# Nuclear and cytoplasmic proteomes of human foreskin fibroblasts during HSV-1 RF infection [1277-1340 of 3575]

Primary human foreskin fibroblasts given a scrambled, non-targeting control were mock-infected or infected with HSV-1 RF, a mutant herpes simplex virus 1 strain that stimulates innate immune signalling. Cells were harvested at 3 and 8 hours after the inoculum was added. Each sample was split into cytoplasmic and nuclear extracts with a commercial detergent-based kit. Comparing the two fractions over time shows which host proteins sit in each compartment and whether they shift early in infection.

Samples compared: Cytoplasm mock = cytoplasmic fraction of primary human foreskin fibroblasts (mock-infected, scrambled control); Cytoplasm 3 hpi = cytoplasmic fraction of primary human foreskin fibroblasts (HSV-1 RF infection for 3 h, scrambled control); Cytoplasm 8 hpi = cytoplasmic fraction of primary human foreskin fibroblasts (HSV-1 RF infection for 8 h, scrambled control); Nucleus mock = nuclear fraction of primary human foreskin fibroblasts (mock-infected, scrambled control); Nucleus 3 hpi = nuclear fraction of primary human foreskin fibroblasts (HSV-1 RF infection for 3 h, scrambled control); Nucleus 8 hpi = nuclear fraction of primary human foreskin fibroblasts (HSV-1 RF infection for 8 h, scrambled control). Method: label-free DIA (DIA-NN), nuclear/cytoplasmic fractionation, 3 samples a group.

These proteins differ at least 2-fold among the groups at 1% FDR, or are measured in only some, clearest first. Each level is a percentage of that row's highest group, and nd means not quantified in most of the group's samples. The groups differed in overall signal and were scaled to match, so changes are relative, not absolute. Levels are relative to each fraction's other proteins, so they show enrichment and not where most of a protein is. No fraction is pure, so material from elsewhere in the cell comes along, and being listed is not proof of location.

- TBL1XR1 (F-box-like/WD repeat-containing protein TBL1XR1)	Cytoplasm mock = 21, Cytoplasm 3 hpi = 23, Cytoplasm 8 hpi = 26, Nucleus mock = 94, Nucleus 3 hpi = 100, Nucleus 8 hpi = 31
- DCTN2 (Dynactin subunit 2)	Cytoplasm mock = 93, Cytoplasm 3 hpi = 100, Cytoplasm 8 hpi = 95, Nucleus mock = 25, Nucleus 3 hpi = 21, Nucleus 8 hpi = 32
- RAB1B (Ras-related protein Rab-1B)	Cytoplasm mock = 100, Cytoplasm 3 hpi = 83, Cytoplasm 8 hpi = 97, Nucleus mock = 19, Nucleus 3 hpi = 16, Nucleus 8 hpi = 22
- TRRAP (Transformation/transcription domain-associated protein)	Cytoplasm mock = 16, Cytoplasm 3 hpi = 5, Cytoplasm 8 hpi = 14, Nucleus mock = 92, Nucleus 3 hpi = 100, Nucleus 8 hpi = 49
- RBM4 (RNA-binding protein 4)	Cytoplasm mock = 16, Cytoplasm 3 hpi = 14, Cytoplasm 8 hpi = 14, Nucleus mock = 77, Nucleus 3 hpi = 100, Nucleus 8 hpi = 72
- CTDSP1 (Carboxy-terminal domain RNA polymerase II polypeptide A small phosphatase 1)	Cytoplasm mock = 19, Cytoplasm 3 hpi = 17, Cytoplasm 8 hpi = 20, Nucleus mock = 100, Nucleus 3 hpi = 87, Nucleus 8 hpi = 100
- MARS1 (Methionine--tRNA ligase, cytoplasmic)	Cytoplasm mock = 96, Cytoplasm 3 hpi = 98, Cytoplasm 8 hpi = 100, Nucleus mock = 35, Nucleus 3 hpi = 24, Nucleus 8 hpi = 34
- RAI14 (Ankycorbin)	Cytoplasm mock = 20, Cytoplasm 3 hpi = 22, Cytoplasm 8 hpi = 22, Nucleus mock = 100, Nucleus 3 hpi = 70, Nucleus 8 hpi = 62
- RPS20 (Small ribosomal subunit protein uS10)	Cytoplasm mock = 90, Cytoplasm 3 hpi = 82, Cytoplasm 8 hpi = 100, Nucleus mock = 36, Nucleus 3 hpi = 20, Nucleus 8 hpi = 44
- GBE1 (1,4-alpha-glucan-branching enzyme)	Cytoplasm mock = 96, Cytoplasm 3 hpi = 89, Cytoplasm 8 hpi = 100, Nucleus mock = 18, Nucleus 3 hpi = 17, Nucleus 8 hpi = 17
- SDHB (Succinate dehydrogenase [ubiquinone] iron-sulfur subunit, mitochondrial)	Cytoplasm mock = 89, Cytoplasm 3 hpi = 86, Cytoplasm 8 hpi = 100, Nucleus mock = 23, Nucleus 3 hpi = 16, Nucleus 8 hpi = 27
- SRP68 (Signal recognition particle subunit SRP68)	Cytoplasm mock = 95, Cytoplasm 3 hpi = 93, Cytoplasm 8 hpi = 100, Nucleus mock = 12, Nucleus 3 hpi = 14, Nucleus 8 hpi = 20
- PXK (PX domain-containing protein kinase-like protein)	Cytoplasm mock = 100, Cytoplasm 3 hpi = 92, Cytoplasm 8 hpi = 93, Nucleus mock = 12, Nucleus 3 hpi = 9, Nucleus 8 hpi = nd
- LIN7A/LIN7C (Protein lin-7 homolog A)	Cytoplasm mock = 22, Cytoplasm 3 hpi = 19, Cytoplasm 8 hpi = 14, Nucleus mock = 76, Nucleus 3 hpi = 100, Nucleus 8 hpi = 68
- CDC40 (Pre-mRNA-processing factor 17)	Cytoplasm mock = 6, Cytoplasm 3 hpi = 4, Cytoplasm 8 hpi = 8, Nucleus mock = 100, Nucleus 3 hpi = 91, Nucleus 8 hpi = 42
- SNAP23 (Synaptosomal-associated protein 23)	Cytoplasm mock = 19, Cytoplasm 3 hpi = 24, Cytoplasm 8 hpi = 16, Nucleus mock = 93, Nucleus 3 hpi = 74, Nucleus 8 hpi = 100
- CCDC22 (Coiled-coil domain-containing protein 22)	Cytoplasm mock = 89, Cytoplasm 3 hpi = 94, Cytoplasm 8 hpi = 100, Nucleus mock = nd, Nucleus 3 hpi = 11, Nucleus 8 hpi = 19
- EHD1 (EH domain-containing protein 1)	Cytoplasm mock = 96, Cytoplasm 3 hpi = 100, Cytoplasm 8 hpi = 98, Nucleus mock = 19, Nucleus 3 hpi = 18, Nucleus 8 hpi = 30
- ARCN1 (Coatomer subunit delta)	Cytoplasm mock = 97, Cytoplasm 3 hpi = 99, Cytoplasm 8 hpi = 100, Nucleus mock = 20, Nucleus 3 hpi = 18, Nucleus 8 hpi = 21
- RFTN1 (Raftlin)	Cytoplasm mock = 22, Cytoplasm 3 hpi = 24, Cytoplasm 8 hpi = 22, Nucleus mock = 90, Nucleus 3 hpi = 82, Nucleus 8 hpi = 100
- SNX1 (Sorting nexin-1)	Cytoplasm mock = 100, Cytoplasm 3 hpi = 100, Cytoplasm 8 hpi = 97, Nucleus mock = 15, Nucleus 3 hpi = nd, Nucleus 8 hpi = nd
- RALBP1 (RalA-binding protein 1)	Cytoplasm mock = 18, Cytoplasm 3 hpi = 20, Cytoplasm 8 hpi = 13, Nucleus mock = 66, Nucleus 3 hpi = 100, Nucleus 8 hpi = 84
- EMD (Emerin)	Cytoplasm mock = 26, Cytoplasm 3 hpi = 26, Cytoplasm 8 hpi = 31, Nucleus mock = 99, Nucleus 3 hpi = 100, Nucleus 8 hpi = 93
- PLEKHO2 (Pleckstrin homology domain-containing family O member 2)	Cytoplasm mock = 81, Cytoplasm 3 hpi = 100, Cytoplasm 8 hpi = 78, Nucleus mock = 16, Nucleus 3 hpi = 10, Nucleus 8 hpi = 13
- EIF2A (Eukaryotic translation initiation factor 2A)	Cytoplasm mock = 100, Cytoplasm 3 hpi = 91, Cytoplasm 8 hpi = 100, Nucleus mock = 26, Nucleus 3 hpi = 22, Nucleus 8 hpi = 28
- ALDH18A1 (Delta-1-pyrroline-5-carboxylate synthase)	Cytoplasm mock = 23, Cytoplasm 3 hpi = 26, Cytoplasm 8 hpi = 28, Nucleus mock = 100, Nucleus 3 hpi = 74, Nucleus 8 hpi = 80
- ENY2 (Transcription and mRNA export factor ENY2)	Cytoplasm mock = 19, Cytoplasm 3 hpi = 27, Cytoplasm 8 hpi = 22, Nucleus mock = 100, Nucleus 3 hpi = 80, Nucleus 8 hpi = 79
- UBTF (Nucleolar transcription factor 1)	Cytoplasm mock = 26, Cytoplasm 3 hpi = 27, Cytoplasm 8 hpi = 27, Nucleus mock = 100, Nucleus 3 hpi = 93, Nucleus 8 hpi = 72
- SNX18 (Sorting nexin-18)	Cytoplasm mock = 100, Cytoplasm 3 hpi = 93, Cytoplasm 8 hpi = 96, Nucleus mock = 8, Nucleus 3 hpi = 7, Nucleus 8 hpi = 8
- MIF (Macrophage migration inhibitory factor)	Cytoplasm mock = 100, Cytoplasm 3 hpi = 99, Cytoplasm 8 hpi = 62, Nucleus mock = 16, Nucleus 3 hpi = 7, Nucleus 8 hpi = 18
- TOR1A (Torsin-1A)	Cytoplasm mock = 100, Cytoplasm 3 hpi = 91, Cytoplasm 8 hpi = 98, Nucleus mock = 22, Nucleus 3 hpi = 21, Nucleus 8 hpi = 19
- RBM12B (RNA-binding protein 12B)	Cytoplasm mock = 6, Cytoplasm 3 hpi = 15, Cytoplasm 8 hpi = 9, Nucleus mock = 83, Nucleus 3 hpi = 100, Nucleus 8 hpi = 83
- SRSF3 (Serine/arginine-rich splicing factor 3)	Cytoplasm mock = 15, Cytoplasm 3 hpi = 11, Cytoplasm 8 hpi = 17, Nucleus mock = 38, Nucleus 3 hpi = 77, Nucleus 8 hpi = 100
- DDX54 (ATP-dependent RNA helicase DDX54)	Cytoplasm mock = 13, Cytoplasm 3 hpi = nd, Cytoplasm 8 hpi = nd, Nucleus mock = 100, Nucleus 3 hpi = 84, Nucleus 8 hpi = 81
- CAPZA2 (F-actin-capping protein subunit alpha-2)	Cytoplasm mock = 24, Cytoplasm 3 hpi = 23, Cytoplasm 8 hpi = 24, Nucleus mock = 56, Nucleus 3 hpi = 72, Nucleus 8 hpi = 100
- FKBP3 (Peptidyl-prolyl cis-trans isomerase FKBP3)	Cytoplasm mock = 90, Cytoplasm 3 hpi = 96, Cytoplasm 8 hpi = 100, Nucleus mock = 16, Nucleus 3 hpi = nd, Nucleus 8 hpi = 24
- DPCD (Protein DPCD)	Cytoplasm mock = 85, Cytoplasm 3 hpi = 91, Cytoplasm 8 hpi = 100, Nucleus mock = 9, Nucleus 3 hpi = 9, Nucleus 8 hpi = nd
- SIPA1L3 (Signal-induced proliferation-associated 1-like protein 3)	Cytoplasm mock = 22, Cytoplasm 3 hpi = 21, Cytoplasm 8 hpi = 24, Nucleus mock = 69, Nucleus 3 hpi = 65, Nucleus 8 hpi = 100
- H1-3 (Histone H1.3)	Cytoplasm mock = 16, Cytoplasm 3 hpi = 20, Cytoplasm 8 hpi = 6, Nucleus mock = 40, Nucleus 3 hpi = 100, Nucleus 8 hpi = 64
- CISD2 (CDGSH iron-sulfur domain-containing protein 2)	Cytoplasm mock = 97, Cytoplasm 3 hpi = 100, Cytoplasm 8 hpi = 99, Nucleus mock = 21, Nucleus 3 hpi = 29, Nucleus 8 hpi = 15
- HSD17B10 (3-hydroxyacyl-CoA dehydrogenase type-2)	Cytoplasm mock = 94, Cytoplasm 3 hpi = 95, Cytoplasm 8 hpi = 100, Nucleus mock = 21, Nucleus 3 hpi = 20, Nucleus 8 hpi = 22
- DYNC1LI1 (Cytoplasmic dynein 1 light intermediate chain 1)	Cytoplasm mock = 92, Cytoplasm 3 hpi = 93, Cytoplasm 8 hpi = 100, Nucleus mock = 15, Nucleus 3 hpi = 23, Nucleus 8 hpi = 19
- MAPK14 (Mitogen-activated protein kinase 14)	Cytoplasm mock = 100, Cytoplasm 3 hpi = 82, Cytoplasm 8 hpi = 91, Nucleus mock = nd, Nucleus 3 hpi = 6, Nucleus 8 hpi = nd
- MAFF (Transcription factor MafF)	Cytoplasm mock = 13, Cytoplasm 3 hpi = 13, Cytoplasm 8 hpi = 27, Nucleus mock = 29, Nucleus 3 hpi = 37, Nucleus 8 hpi = 100
- SPTAN1 (Spectrin alpha chain, non-erythrocytic 1)	Cytoplasm mock = 27, Cytoplasm 3 hpi = 29, Cytoplasm 8 hpi = 26, Nucleus mock = 76, Nucleus 3 hpi = 86, Nucleus 8 hpi = 100
- STK24 (Serine/threonine-protein kinase 24)	Cytoplasm mock = 98, Cytoplasm 3 hpi = 100, Cytoplasm 8 hpi = 91, Nucleus mock = nd, Nucleus 3 hpi = 9, Nucleus 8 hpi = nd
- FAM114A1 (Protein NOXP20)	Cytoplasm mock = 98, Cytoplasm 3 hpi = 99, Cytoplasm 8 hpi = 100, Nucleus mock = 17, Nucleus 3 hpi = 8, Nucleus 8 hpi = 33
- PPIG (Peptidyl-prolyl cis-trans isomerase G)	Cytoplasm mock = 9, Cytoplasm 3 hpi = 9, Cytoplasm 8 hpi = nd, Nucleus mock = 100, Nucleus 3 hpi = 78, Nucleus 8 hpi = 85
- EMSY (BRCA2-interacting transcriptional repressor EMSY)	Cytoplasm mock = 13, Cytoplasm 3 hpi = 15, Cytoplasm 8 hpi = 14, Nucleus mock = 87, Nucleus 3 hpi = 100, Nucleus 8 hpi = nd
- SNX5 (Sorting nexin-5)	Cytoplasm mock = 100, Cytoplasm 3 hpi = 100, Cytoplasm 8 hpi = 86, Nucleus mock = 17, Nucleus 3 hpi = 25, Nucleus 8 hpi = 47
- CAMK2D (Calcium/calmodulin-dependent protein kinase type II subunit delta)	Cytoplasm mock = 100, Cytoplasm 3 hpi = 99, Cytoplasm 8 hpi = 94, Nucleus mock = 26, Nucleus 3 hpi = 19, Nucleus 8 hpi = 17
- ABCE1 (ATP-binding cassette sub-family E member 1)	Cytoplasm mock = 100, Cytoplasm 3 hpi = 97, Cytoplasm 8 hpi = 99, Nucleus mock = 23, Nucleus 3 hpi = 24, Nucleus 8 hpi = 24
- RAB7A (Ras-related protein Rab-7a)	Cytoplasm mock = 91, Cytoplasm 3 hpi = 100, Cytoplasm 8 hpi = 80, Nucleus mock = 24, Nucleus 3 hpi = 18, Nucleus 8 hpi = 24
- WDR82 (WD repeat-containing protein 82)	Cytoplasm mock = 30, Cytoplasm 3 hpi = 21, Cytoplasm 8 hpi = 23, Nucleus mock = 100, Nucleus 3 hpi = 95, Nucleus 8 hpi = 65
- EIF3J (Eukaryotic translation initiation factor 3 subunit J)	Cytoplasm mock = 72, Cytoplasm 3 hpi = 100, Cytoplasm 8 hpi = 86, Nucleus mock = 18, Nucleus 3 hpi = 20, Nucleus 8 hpi = 25
- ITGB1 (Integrin beta-1)	Cytoplasm mock = 100, Cytoplasm 3 hpi = 91, Cytoplasm 8 hpi = 87, Nucleus mock = 25, Nucleus 3 hpi = 16, Nucleus 8 hpi = 24
- TGFB1I1 (Transforming growth factor beta-1-induced transcript 1 protein)	Cytoplasm mock = 90, Cytoplasm 3 hpi = 100, Cytoplasm 8 hpi = 94, Nucleus mock = 21, Nucleus 3 hpi = 19, Nucleus 8 hpi = 16
- BACC1 (BPTF-associated chromatin complex component 1)	Cytoplasm mock = 23, Cytoplasm 3 hpi = 19, Cytoplasm 8 hpi = 30, Nucleus mock = 83, Nucleus 3 hpi = 80, Nucleus 8 hpi = 100
- COIL (Coilin)	Cytoplasm mock = nd, Cytoplasm 3 hpi = 8, Cytoplasm 8 hpi = 6, Nucleus mock = 100, Nucleus 3 hpi = 86, Nucleus 8 hpi = 94
- ELL (RNA polymerase II elongation factor ELL)	Cytoplasm mock = nd, Cytoplasm 3 hpi = 15, Cytoplasm 8 hpi = 24, Nucleus mock = 87, Nucleus 3 hpi = 80, Nucleus 8 hpi = 100
- CYTH3 (Cytohesin-3)	Cytoplasm mock = 100, Cytoplasm 3 hpi = 100, Cytoplasm 8 hpi = 85, Nucleus mock = 25, Nucleus 3 hpi = 19, Nucleus 8 hpi = 14
- LRRC47 (Leucine-rich repeat-containing protein 47)	Cytoplasm mock = 91, Cytoplasm 3 hpi = 100, Cytoplasm 8 hpi = 87, Nucleus mock = 19, Nucleus 3 hpi = 18, Nucleus 8 hpi = 39
- SLC38A7 (Sodium-coupled neutral amino acid transporter 7)	Cytoplasm mock = 91, Cytoplasm 3 hpi = 100, Cytoplasm 8 hpi = 99, Nucleus mock = 26, Nucleus 3 hpi = 20, Nucleus 8 hpi = 26
- MRPS34 (Small ribosomal subunit protein mS34)	Cytoplasm mock = 87, Cytoplasm 3 hpi = 79, Cytoplasm 8 hpi = 100, Nucleus mock = 22, Nucleus 3 hpi = 18, Nucleus 8 hpi = 11